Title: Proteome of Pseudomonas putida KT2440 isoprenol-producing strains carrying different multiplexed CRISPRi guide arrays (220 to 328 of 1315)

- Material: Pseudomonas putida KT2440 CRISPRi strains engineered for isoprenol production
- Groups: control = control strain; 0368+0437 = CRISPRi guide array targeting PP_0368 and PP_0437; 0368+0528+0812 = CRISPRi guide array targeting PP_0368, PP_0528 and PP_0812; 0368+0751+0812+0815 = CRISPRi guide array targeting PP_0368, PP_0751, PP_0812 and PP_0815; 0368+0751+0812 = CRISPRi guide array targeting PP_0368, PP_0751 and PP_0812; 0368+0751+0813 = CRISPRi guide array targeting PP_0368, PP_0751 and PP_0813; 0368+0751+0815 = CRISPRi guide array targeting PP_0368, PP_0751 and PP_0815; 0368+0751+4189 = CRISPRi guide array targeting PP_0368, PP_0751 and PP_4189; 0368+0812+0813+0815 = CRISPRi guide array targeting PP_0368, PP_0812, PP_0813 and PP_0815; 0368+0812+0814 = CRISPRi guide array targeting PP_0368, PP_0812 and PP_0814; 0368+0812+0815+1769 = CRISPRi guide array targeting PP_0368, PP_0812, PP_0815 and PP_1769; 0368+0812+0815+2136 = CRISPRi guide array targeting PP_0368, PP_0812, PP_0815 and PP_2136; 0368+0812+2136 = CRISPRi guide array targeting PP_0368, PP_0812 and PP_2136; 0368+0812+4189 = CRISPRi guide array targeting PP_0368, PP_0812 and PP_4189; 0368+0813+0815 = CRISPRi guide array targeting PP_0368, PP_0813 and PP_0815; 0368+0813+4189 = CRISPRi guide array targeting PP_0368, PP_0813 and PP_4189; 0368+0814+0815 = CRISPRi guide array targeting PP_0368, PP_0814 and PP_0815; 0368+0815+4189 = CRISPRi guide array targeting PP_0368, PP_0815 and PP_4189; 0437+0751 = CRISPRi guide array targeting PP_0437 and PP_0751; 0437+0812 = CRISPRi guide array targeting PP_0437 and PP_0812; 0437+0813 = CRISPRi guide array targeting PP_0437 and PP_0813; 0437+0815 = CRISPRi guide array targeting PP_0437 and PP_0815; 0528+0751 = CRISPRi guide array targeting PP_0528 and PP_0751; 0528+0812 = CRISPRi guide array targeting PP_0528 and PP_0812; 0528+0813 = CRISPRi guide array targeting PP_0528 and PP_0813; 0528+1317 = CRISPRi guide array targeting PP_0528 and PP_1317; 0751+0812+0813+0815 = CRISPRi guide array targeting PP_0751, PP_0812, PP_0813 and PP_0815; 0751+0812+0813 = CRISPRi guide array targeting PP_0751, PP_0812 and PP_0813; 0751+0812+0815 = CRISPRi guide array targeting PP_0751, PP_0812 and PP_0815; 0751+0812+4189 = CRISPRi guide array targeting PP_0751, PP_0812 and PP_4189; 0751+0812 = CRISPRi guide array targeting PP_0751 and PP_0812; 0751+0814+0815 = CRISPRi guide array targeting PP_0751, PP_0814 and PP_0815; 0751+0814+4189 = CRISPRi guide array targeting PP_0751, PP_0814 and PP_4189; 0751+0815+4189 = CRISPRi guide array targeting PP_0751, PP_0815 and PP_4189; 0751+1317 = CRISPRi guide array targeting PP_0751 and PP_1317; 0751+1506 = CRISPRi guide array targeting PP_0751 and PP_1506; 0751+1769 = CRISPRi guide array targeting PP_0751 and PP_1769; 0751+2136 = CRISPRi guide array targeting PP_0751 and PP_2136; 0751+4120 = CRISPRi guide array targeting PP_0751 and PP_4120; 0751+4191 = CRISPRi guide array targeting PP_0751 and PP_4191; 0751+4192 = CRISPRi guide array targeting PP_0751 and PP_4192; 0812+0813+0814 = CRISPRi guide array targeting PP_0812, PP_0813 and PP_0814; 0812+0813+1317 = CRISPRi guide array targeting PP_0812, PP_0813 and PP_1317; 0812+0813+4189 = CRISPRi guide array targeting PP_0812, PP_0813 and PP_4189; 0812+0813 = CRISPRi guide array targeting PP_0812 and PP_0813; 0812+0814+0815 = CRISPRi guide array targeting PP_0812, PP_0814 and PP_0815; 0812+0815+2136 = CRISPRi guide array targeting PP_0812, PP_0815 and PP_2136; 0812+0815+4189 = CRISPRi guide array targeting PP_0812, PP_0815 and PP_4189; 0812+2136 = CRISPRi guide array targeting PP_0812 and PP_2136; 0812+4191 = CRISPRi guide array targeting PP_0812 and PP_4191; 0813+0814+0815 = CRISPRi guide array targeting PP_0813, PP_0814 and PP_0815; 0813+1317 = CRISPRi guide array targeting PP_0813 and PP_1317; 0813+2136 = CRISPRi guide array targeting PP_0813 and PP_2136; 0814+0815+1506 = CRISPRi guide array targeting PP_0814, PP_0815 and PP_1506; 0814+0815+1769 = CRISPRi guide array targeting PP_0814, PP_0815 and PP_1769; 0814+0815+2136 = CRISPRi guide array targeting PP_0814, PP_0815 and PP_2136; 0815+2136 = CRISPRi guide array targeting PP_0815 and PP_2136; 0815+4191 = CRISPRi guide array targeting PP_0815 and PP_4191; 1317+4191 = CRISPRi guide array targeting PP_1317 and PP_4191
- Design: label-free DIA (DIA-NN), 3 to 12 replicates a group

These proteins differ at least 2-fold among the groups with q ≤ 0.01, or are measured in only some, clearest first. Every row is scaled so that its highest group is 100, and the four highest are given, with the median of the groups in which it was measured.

gene name,protein id,protein name,levels
PP_3492,Q88H69,Short-chain acyl-CoA dehydrogenase,"0368+0528+0812 (100), 0815+4191 (96), 0751+1506 (80), 0814+0815+1506 (73), median of 59 (41)"
rluB,A0A140FWP7,Pseudouridine synthase,"0815+4191 (100), 0812+4191 (90), 0751+1769 (89), control (88), median of 59 (52)"
PP_0596,Q88Q98,Omega-amino acid--pyruvate aminotransferase,"0368+0812+0815+1769 (100), 0751+1317 (96), control (81), 0751+1506 (74), median of 59 (41)"
yhdZ,Q88NB2,Amino acid ABC transporter-ATP-binding subunit,"0368+0813+4189 (100), 0528+1317 (91), 0814+0815+2136 (89), 0813+1317 (83), median of 59 (62)"
truD,Q88MF2,tRNA pseudouridine synthase D,"0812+4191 (100), 0368+0812+2136 (88), 0368+0812+4189 (85), 0751+4191 (78), median of 57 (54)"
PP_0693,Q88Q05,Chromosome partitioning protein ParA,"0751+1317 (100), 0751+2136 (93), 0368+0751+4189 (89), 0751+0812+4189 (82), median of 58 (40)"
ycfJ,Q88PL3,Regulator of flagellation,"0751+4192 (100), 1317+4191 (95), 0751+4191 (93), 0751+4120 (87), median of 59 (47)"
arcB,Q88P53,"Ornithine carbamoyltransferase, catabolic","0813+0814+0815 (100), 0812+0814+0815 (99), 0812+0815+4189 (96), 0368+0751+0815 (91), median of 59 (59)"
PP_2396,Q88K95,DUF4174 domain-containing protein,"0528+1317 (100), 0528+0751 (88), 0812+0815+4189 (83), 0528+0813 (82), median of 59 (54)"
PP_5737,A0A140FWU0,Uncharacterized protein,"0368+0814+0815 (100), 0368+0751+4189 (82), 0812+0813+0814 (81), 0751+0814+4189 (73), median of 59 (45)"
chrR,Q88FF8,Quinone reductase,"0812+0814+0815 (100), 0814+0815+1506 (99), 0815+2136 (91), 0813+0814+0815 (82), median of 59 (58)"
aacs,Q88IC8,Acetoacetyl-coenzyme A synthetase,"0812+0814+0815 (100), 0813+0814+0815 (87), 0751+0812+0813 (54), 0528+0751 (53), median of 55 (31)"
PP_1959,Q88LH3,Uncharacterized protein,"0368+0751+0812 (100), 0812+0813+0814 (93), 0368+0812+0814 (92), 0812+0814+0815 (90), median of 58 (61)"
PP_2356,Q88KD4,histidine kinase,"0368+0751+0815 (100), 0437+0815 (89), 0368+0812+0813+0815 (81), 0368+0814+0815 (78), median of 59 (46)"
ydcS,Q88MT2,"Polyamine ABC transporter, periplasmic polyamine-binding protein","0813+0814+0815 (100), 0812+0814+0815 (96), 0815+2136 (89), 0368+0751+0815 (76), median of 59 (43)"
exbB,Q88C77,Biopolymer transport protein ExbB,"0368+0751+4189 (100), 0812+0813+0814 (90), 0368+0812+0814 (81), 0751+0814+4189 (78), median of 45 (35)"
betT-III,Q88FX0,Choline/carnitine/betaine transporter BetTC,"0815+2136 (100), 0368+0812+0813+0815 (90), 0814+0815+1506 (87), 0368+0814+0815 (83), median of 59 (59)"
eutB,Q88QF1,Ethanolamine ammonia-lyase large subunit,"0812+0814+0815 (100), 0437+0815 (97), 0368+0813+0815 (92), 0368+0751+0815 (90), median of 59 (67)"
PP_1190,Q88NL7,DUF1456 family protein,"0368+0814+0815 (100), 0751+0814+4189 (96), 0812+0813+0814 (95), 0368+0751+4189 (92), median of 57 (37)"
PP_1987,Q88LE6,"Methlytransferase, UbiE/COQ5 family","0368+0751+0812+0815 (100), 0368+0813+0815 (100), 0815+2136 (97), 0528+0812 (92), median of 59 (80)"
rpmH,P0A161,Large ribosomal subunit protein bL34,"0751+1506 (100), 0751+1317 (100), 0368+0812+2136 (96), 0751+2136 (94), median of 59 (62)"
bioD,Q88QW8,ATP-dependent dethiobiotin synthetase BioD,"0437+0815 (100), 0437+0813 (96), 0437+0812 (89), 0437+0751 (83), median of 59 (41)"
PP_5008,Q88D20,Poly granule-associated protein,"0751+0812+0815 (100), 0368+0812+2136 (46), 0812+0815+2136 (36), 0812+2136 (35), median of 13 (17)"
PP_5538,A0A140FW92,"ABC transporter, substrate-binding protein","0528+1317 (100), 0528+0813 (59), 0528+0751 (36), 0528+0812 (16), median of 17 (5)"
accA,Q88MG4,Acetyl-coenzyme A carboxylase carboxyl transferase subunit alpha,"0437+0813 (100), 0437+0812 (100), 0812+0813+4189 (97), 0751+0812+0815 (97), median of 59 (82)"
sdhB,Q88FA8,Succinate dehydrogenase iron-sulfur subunit,"0751+1506 (100), 0751+4120 (98), 0815+4191 (92), 0814+0815+1769 (92), median of 59 (68)"
PP_4203,Q88F95,Electron transfer flavoprotein-ubiquinone oxidoreductase,"0368+0812+2136 (100), 0368+0812+0815+2136 (91), 0812+0815+2136 (91), 0368+0812+0815+1769 (87), median of 59 (42)"
obg,Q88Q08,GTPase Obg,"0751+1769 (100), 0368+0812+2136 (93), 0815+4191 (91), control (88), median of 59 (68)"
gltI,Q88NY2,Glutamate / aspartate ABC transporter-periplasmic binding protein,"0368+0528+0812 (100), 0528+0813 (90), 0528+0812 (82), 0368+0812+0814 (75), median of 59 (57)"
sthA,Q88KY8,Soluble pyridine nucleotide transhydrogenase,"0751+0812+0813 (100), 0751+4120 (95), 0751+1506 (91), 0437+0751 (89), median of 59 (47)"
PP_5090,Q88CU0,Cell division protein,"0815+2136 (100), 0368+0812+2136 (98), 0751+1506 (93), 0368+0814+0815 (92), median of 59 (77)"
frmA,Q88MF5,alcohol dehydrogenase,"0814+0815+1506 (100), 0751+0812+0815 (67), 0813+0814+0815 (56), 0812+0814+0815 (56), median of 59 (34)"
PP_3443,Q88HB7,Glyceraldehyde-3-phosphate dehydrogenase,"0814+0815+1506 (100), 0815+4191 (85), 0812+4191 (84), 0368+0528+0812 (75), median of 59 (46)"
leuC,Q88LE8,3-isopropylmalate dehydratase large subunit,"0751+2136 (100), 0368+0528+0812 (98), 0751+1317 (97), 0368+0812+2136 (97), median of 59 (86)"
xenB,Q88PD0,Xenobiotic reductase B,"0751+1317 (100), 0751+2136 (70), 0368+0751+4189 (50), control (46), median of 53 (29)"
PP_0202,Q88RD0,CBS domain-containing protein,"0813+0814+0815 (100), 0368+0751+0815 (92), 0812+0814+0815 (91), 0368+0812+0813+0815 (91), median of 59 (62)"
nicB,Q88FX8,Nicotinate dehydrogenase subunit B,"0815+4191 (100), 0368+0812+0815+1769 (61), 0751+1317 (56), control (55), median of 29 (9)"
rpsJ,Q88QN6,Small ribosomal subunit protein uS10,"0751+1317 (100), 0751+2136 (98), 0751+1769 (88), 0437+0751 (87), median of 59 (55)"
sdhA,Q88FA7,Succinate dehydrogenase flavoprotein subunit,"0368+0751+4189 (100), 0751+4120 (93), 0751+1769 (93), 0814+0815+1769 (85), median of 59 (67)"
ureC,Q88J04,Urease subunit alpha,"0812+0814+0815 (100), 0815+2136 (93), 0813+0814+0815 (84), 0751+0812+0813+0815 (77), median of 59 (51)"
rplW,Q88QN3,Large ribosomal subunit protein uL23,"0751+1317 (100), 0751+2136 (97), 0368+0812+2136 (97), 0437+0751 (89), median of 59 (61)"
hexR,Q88P32,HTH-type transcriptional regulator HexR,"0815+2136 (100), 0814+0815+1506 (89), 0751+0812+0815 (84), 0813+0814+0815 (83), median of 58 (55)"
cumA,Q88P19,Multicopper oxidase,"0813+0814+0815 (100), 0437+0812 (97), 0368+0751+0812+0815 (94), 0368+0812+0815+2136 (93), median of 59 (64)"
pvdE,Q88F82,"Pyoverdine ABC export system, fused ATPase and permease components","0368+0812+4189 (100), 0751+0812+4189 (87), 0528+0751 (52), 0812+2136 (45), median of 27 (22)"
rpmD,Q88QL7,Large ribosomal subunit protein uL30,"0751+1506 (100), 0813+2136 (87), 0751+1317 (87), 0751+1769 (84), median of 59 (54)"
PP_3699,Q88GM2,Uncharacterized protein,"0368+0812+2136 (100), 0812+2136 (93), 0812+0814+0815 (86), 0812+0815+2136 (85), median of 57 (36)"
davD,Q88RC0,Glutarate-semialdehyde dehydrogenase,"0751+4191 (100), 0368+0751+4189 (98), 0751+4192 (88), 1317+4191 (86), median of 59 (44)"
PP_0998,Q88P55,DUF5064 domain-containing protein,"0751+0812+0813 (100), 0751+0812+0815 (87), 0814+0815+1769 (80), 0751+4120 (76), median of 59 (50)"
PP_4867,Q88DF8,"Branched-chain amino acid ABC transporter, periplasmic amino acid-binding protein (BraC-like)","0813+2136 (100), 0368+0812+0814 (96), 0812+2136 (90), 0368+0528+0812 (90), median of 59 (69)"
thiI,Q88CY4,tRNA sulfurtransferase,"0815+4191 (100), 0368+0812+2136 (95), control (94), 0751+1506 (89), median of 59 (65)"
fliM,Q88EU5,Flagellar motor switch protein FliM,"0813+0814+0815 (100), 0751+1769 (97), 0815+4191 (88), 0751+0812 (88), median of 59 (67)"
PP_4616,Q88E52,YebG family protein,"0528+0813 (100), 0751+4120 (76), 0368+0814+0815 (69), 0368+0813+4189 (67), median of 59 (31)"
orn,Q88DC5,Oligoribonuclease,"0368+0814+0815 (100), 0368+0751+0812 (91), 0812+0813+4189 (87), 0368+0751+0813 (83), median of 59 (47)"
PP_4689,Q88DX9,"Heme/hemin ABC transporter, periplasmic heme/hemin-binding protein","0437+0813 (100), 0368+0812+4189 (89), 0812+2136 (88), 0751+0812+4189 (86), median of 56 (40)"
cbcX,Q88R38,Choline / betaine / carnitine ABC transporter-substrate binding protein,"0528+0813 (100), 0751+0812+0813 (86), 0528+1317 (86), 0528+0751 (82), median of 59 (63)"
PP_1789,Q88LY7,"Hydrolase, haloacid dehalogenase-like family","0437+0751 (100), 0751+0812 (93), 0751+1769 (90), 0812+0813 (87), median of 59 (63)"
colR,Q88PE9,DNA-binding response regulator,"0368+0751+0815 (100), 0437+0812 (97), 0812+2136 (96), 0368+0813+0815 (92), median of 59 (71)"
radA,Q88E24,DNA repair protein RadA,"0368+0812+0814 (100), 0812+0815+2136 (82), 0751+0814+4189 (78), 0368+0814+0815 (73), median of 59 (21)"
rpmG,Q88CA0,Large ribosomal subunit protein bL33,"0368+0812+2136 (100), 0437+0751 (83), 0368+0751+0812 (81), 0751+1317 (80), median of 59 (54)"
accD,Q88LD9,Acetyl-coenzyme A carboxylase carboxyl transferase subunit beta,"0528+0813 (100), 0437+0813 (100), 0751+0812+0815 (99), 0368+0528+0812 (97), median of 59 (77)"
algR,Q88RE6,Positive alginate biosynthesis regulatory protein,"0437+0813 (100), 0751+4191 (96), 0813+0814+0815 (96), 0814+0815+1769 (91), median of 59 (72)"
PP_4923,Q88DA4,Outer membrane efflux protein,"0814+0815+2136 (100), 0368+0751+0815 (91), 0368+0813+0815 (90), 0815+2136 (90), median of 59 (65)"
ycgB,Q88QU1,Type IV piliation protein,"0812+0813+0814 (100), 0751+0814+4189 (84), 0368+0812+0814 (82), 0528+1317 (80), median of 59 (57)"
PP_4364,Q88ET9,Anti-sigma F factor antagonist,"0814+0815+2136 (100), 0528+0812 (100), 0437+0751 (88), 0368+0813+0815 (87), median of 55 (37)"
PP_0640,Q88Q58,ATPase AAA-type core domain-containing protein,"0368+0813+4189 (100), 0751+0814+4189 (99), 0437+0751 (87), 0751+2136 (87), median of 59 (63)"
PP_1478,Q88MU0,Xenobiotic reductase,"0528+0751 (100), 0528+1317 (98), 0812+0815+4189 (94), 0814+0815+1769 (91), median of 59 (73)"
fruB,Q88PQ5,phosphoenolpyruvate--protein phosphotransferase,"0813+0814+0815 (100), 0751+0814+0815 (89), 0751+0812+4189 (88), 0528+1317 (87), median of 59 (71)"
PP_4938,Q88D89,Glycosyl transferase,"0368+0813+0815 (100), 0812+0813+4189 (96), 0368+0814+0815 (91), 0751+4192 (91), median of 59 (58)"
rplV,Q88QN0,Large ribosomal subunit protein uL22,"0751+2136 (100), 0368+0812+2136 (72), 0751+1317 (70), 0813+2136 (66), median of 59 (48)"
idh,Q88FS1,Isocitrate dehydrogenase,"0368+0751+4189 (100), 0437+0751 (99), 0751+4192 (96), 0751+2136 (92), median of 59 (59)"
pcaB,Q88N37,"3-carboxy-cis,cis-muconate cycloisomerase","0751+0812+0813 (100), 0751+0812+0815 (82), 0368+0437 (64), 0751+4120 (62), median of 59 (32)"
PP_4553,Q88EB3,"RNA polymerase sigma-70 factor, ECF subfamily","0813+0814+0815 (100), 0368+0751+0815 (99), 0812+0814+0815 (99), 0815+2136 (95), median of 43 (15)"
PP_2474,Q88K19,Glutathione S-transferase family protein,"0368+0751+4189 (100), 0812+0813+4189 (97), 0528+0751 (94), 0751+0814+4189 (78), median of 59 (41)"
mgtE,Q88EJ1,Magnesium transporter MgtE,"0368+0813+4189 (100), 0812+0813+0814 (97), 0368+0812+2136 (86), 0368+0751+4189 (82), median of 58 (41)"
PP_2381,Q88KA9,Uncharacterized protein,"0368+0751+0815 (100), 0368+0813+0815 (94), 0812+0815+4189 (94), 0437+0815 (92), median of 29 (52)"
opdC,Q88PP9,Histidine-specific outer membrane porin D,"0751+4120 (100), 0368+0812+0815+1769 (77), 0751+0812+0815 (76), 0368+0437 (76), median of 59 (47)"
rplY,Q88PX7,Large ribosomal subunit protein bL25,"0751+1317 (100), 0368+0813+4189 (96), 0751+2136 (91), 0812+0813+1317 (87), median of 59 (61)"
dctA,Q88NL9,C4-dicarboxylate transport protein,"1317+4191 (100), 0751+4191 (64), 0812+4191 (51), 0751+0812+0815 (10), median of 8 (6)"
PP_5311,Q88C72,Signal transduction protein,"0814+0815+1506 (100), 0751+1769 (94), 0815+2136 (93), 1317+4191 (91), median of 59 (73)"
rpsD,Q88QL2,Small ribosomal subunit protein uS4,"0751+1317 (100), 0751+2136 (99), 0751+1506 (95), 0751+1769 (95), median of 59 (58)"
PP_1056,Q88NZ7,Iron-chelator utilization protein,"0751+2136 (100), 0368+0812+0815+2136 (85), 0528+0812 (83), 0812+2136 (82), median of 59 (61)"
leuB,Q88LE5,3-isopropylmalate dehydrogenase,"0368+0812+2136 (100), 0437+0751 (90), 0751+2136 (83), 0751+1769 (83), median of 59 (72)"
PP_4377,Q88ES6,Flagellin FlaG,"0751+1317 (100), 0751+4120 (85), 0437+0751 (62), 0751+0812+0813+0815 (61), median of 37 (19)"
ydiJ,Q88EH0,D-2-hydroxyglutarate dehydrogenase,"0751+1506 (100), 0368+0812+0815+1769 (83), 0751+2136 (79), 0751+1317 (78), median of 59 (45)"
rpsU,P0A165,Small ribosomal subunit protein bS21,"0437+0751 (100), 0751+2136 (93), 0751+1317 (93), 0751+1769 (78), median of 59 (56)"
trpA,Q88RP7,Tryptophan synthase alpha chain,"0751+1769 (100), 0751+1506 (93), 0815+4191 (91), 0528+0751 (89), median of 59 (71)"
PP_3145,Q88I56,DUF3313 domain-containing protein,"0814+0815+1769 (100), 0437+0813 (89), 0437+0815 (86), 0813+0814+0815 (86), median of 59 (57)"
PP_2052,Q88L83,Bifunctional enzyme: sugar-phosphatase/mannitol-1-phosphate 5-dehydrogenase,"0751+2136 (100), 0751+1317 (89), 0751+1506 (76), control (63), median of 46 (21)"
PP_3496,Q88H65,Endoribonuclease L-PSP,"0814+0815+1506 (100), 0368+0528+0812 (76), 0815+4191 (57), 0812+4191 (53), median of 59 (38)"
sseA,Q88CR2,3-mercaptopyruvate sulfurtransferase,"0528+0751 (100), 0751+4120 (91), 0751+0812 (83), 0528+0813 (83), median of 59 (61)"
PP_4802,Q88DM3,UPF0250 protein PP_4802,"0751+0812 (100), 0751+0812+0815 (100), 0437+0813 (96), 0751+4120 (95), median of 59 (54)"
PP_5378,Q88C05,Metal-binding protein,"0812+0813+0814 (100), 0368+0812+0814 (85), 0812+0813+4189 (83), 0812+0815+2136 (78), median of 56 (45)"
PP_4539,Q88EC7,"Transcriptional regulator, LysR family","0368+0813+4189 (100), 0368+0751+4189 (91), 0368+0812+2136 (87), 0368+0814+0815 (86), median of 57 (55)"
typA,Q88CY5,Large ribosomal subunit assembly factor BipA,"0368+0812+2136 (100), 0751+1317 (97), 0368+0812+0815+1769 (96), 0751+2136 (94), median of 59 (66)"
yidC,P0A140,Membrane protein insertase YidC,"0368+0812+2136 (100), 0368+0813+4189 (96), 0368+0751+4189 (89), 0812+4191 (83), median of 59 (70)"
rplB,Q88QN2,Large ribosomal subunit protein uL2,"0368+0812+2136 (100), 0751+1317 (98), 0751+2136 (89), 0437+0751 (87), median of 59 (63)"
PP_4178,Q88FC0,Dienelactone hydrolase family protein,"0751+0812+0815 (100), 0437+0751 (90), 0368+0751+0813 (87), 0437+0813 (85), median of 59 (72)"
lon-II,Q88KI8,Lon protease,"0751+1317 (100), 0437+0751 (83), 0751+2136 (81), control (81), median of 59 (57)"
PP_3834,Q88G91,non-specific serine/threonine protein kinase,"0368+0814+0815 (100), 0528+1317 (96), 0812+0813+0814 (88), 0813+0814+0815 (86), median of 59 (61)"
prpB,Q88KF6,2-methylisocitrate lyase,"0812+0813+0814 (100), 0368+0751+0813 (99), 0528+0751 (93), 0751+4120 (88), median of 59 (61)"
hyi,Q88F02,Hydroxypyruvate isomerase,"0368+0812+0815+2136 (100), 0812+0815+2136 (99), 0368+0813+0815 (93), 0368+0751+0812 (88), median of 58 (64)"
ubiE,Q88D17,Ubiquinone/menaquinone biosynthesis C-methyltransferase UbiE,"0812+0813+1317 (100), 0813+2136 (89), 0813+1317 (89), 0812+2136 (89), median of 59 (73)"
pdxJ,Q88MY2,Pyridoxine 5'-phosphate synthase,"0368+0814+0815 (100), 0751+0812+0815 (91), 0437+0815 (89), 0437+0812 (86), median of 59 (60)"
rpsH,Q88QM1,Small ribosomal subunit protein uS8,"0751+1317 (100), 0751+1769 (96), 0751+2136 (96), 0437+0751 (94), median of 59 (60)"
PP_2059,Q88L76,UPF0337 protein PP_2059,"0751+4192 (100), 0368+0751+4189 (97), 0437+0815 (69), 0751+4191 (69), median of 57 (23)"
cysE,Q88PL0,serine O-acetyltransferase,"0751+0814+4189 (100), 0368+0751+0813 (94), 0812+0813+0814 (84), 0368+0813+4189 (82), median of 59 (55)"
PP_5467,A0A140FW16,DUF945 family protein,"0368+0751+4189 (100), 0368+0528+0812 (71), 0368+0815+4189 (59), 0368+0812+0814 (57), median of 53 (32)"
PP_0576,Q88QB8,Lipoprotein,"0751+0812+0815 (100), 0751+0812+0813 (99), 0812+0814+0815 (87), 0813+0814+0815 (75), median of 59 (45)"
yeaG,Q88QU0,Protein kinase,"0812+0813+0814 (100), 0528+0813 (96), 0812+0815+4189 (94), 0812+0813 (94), median of 59 (77)"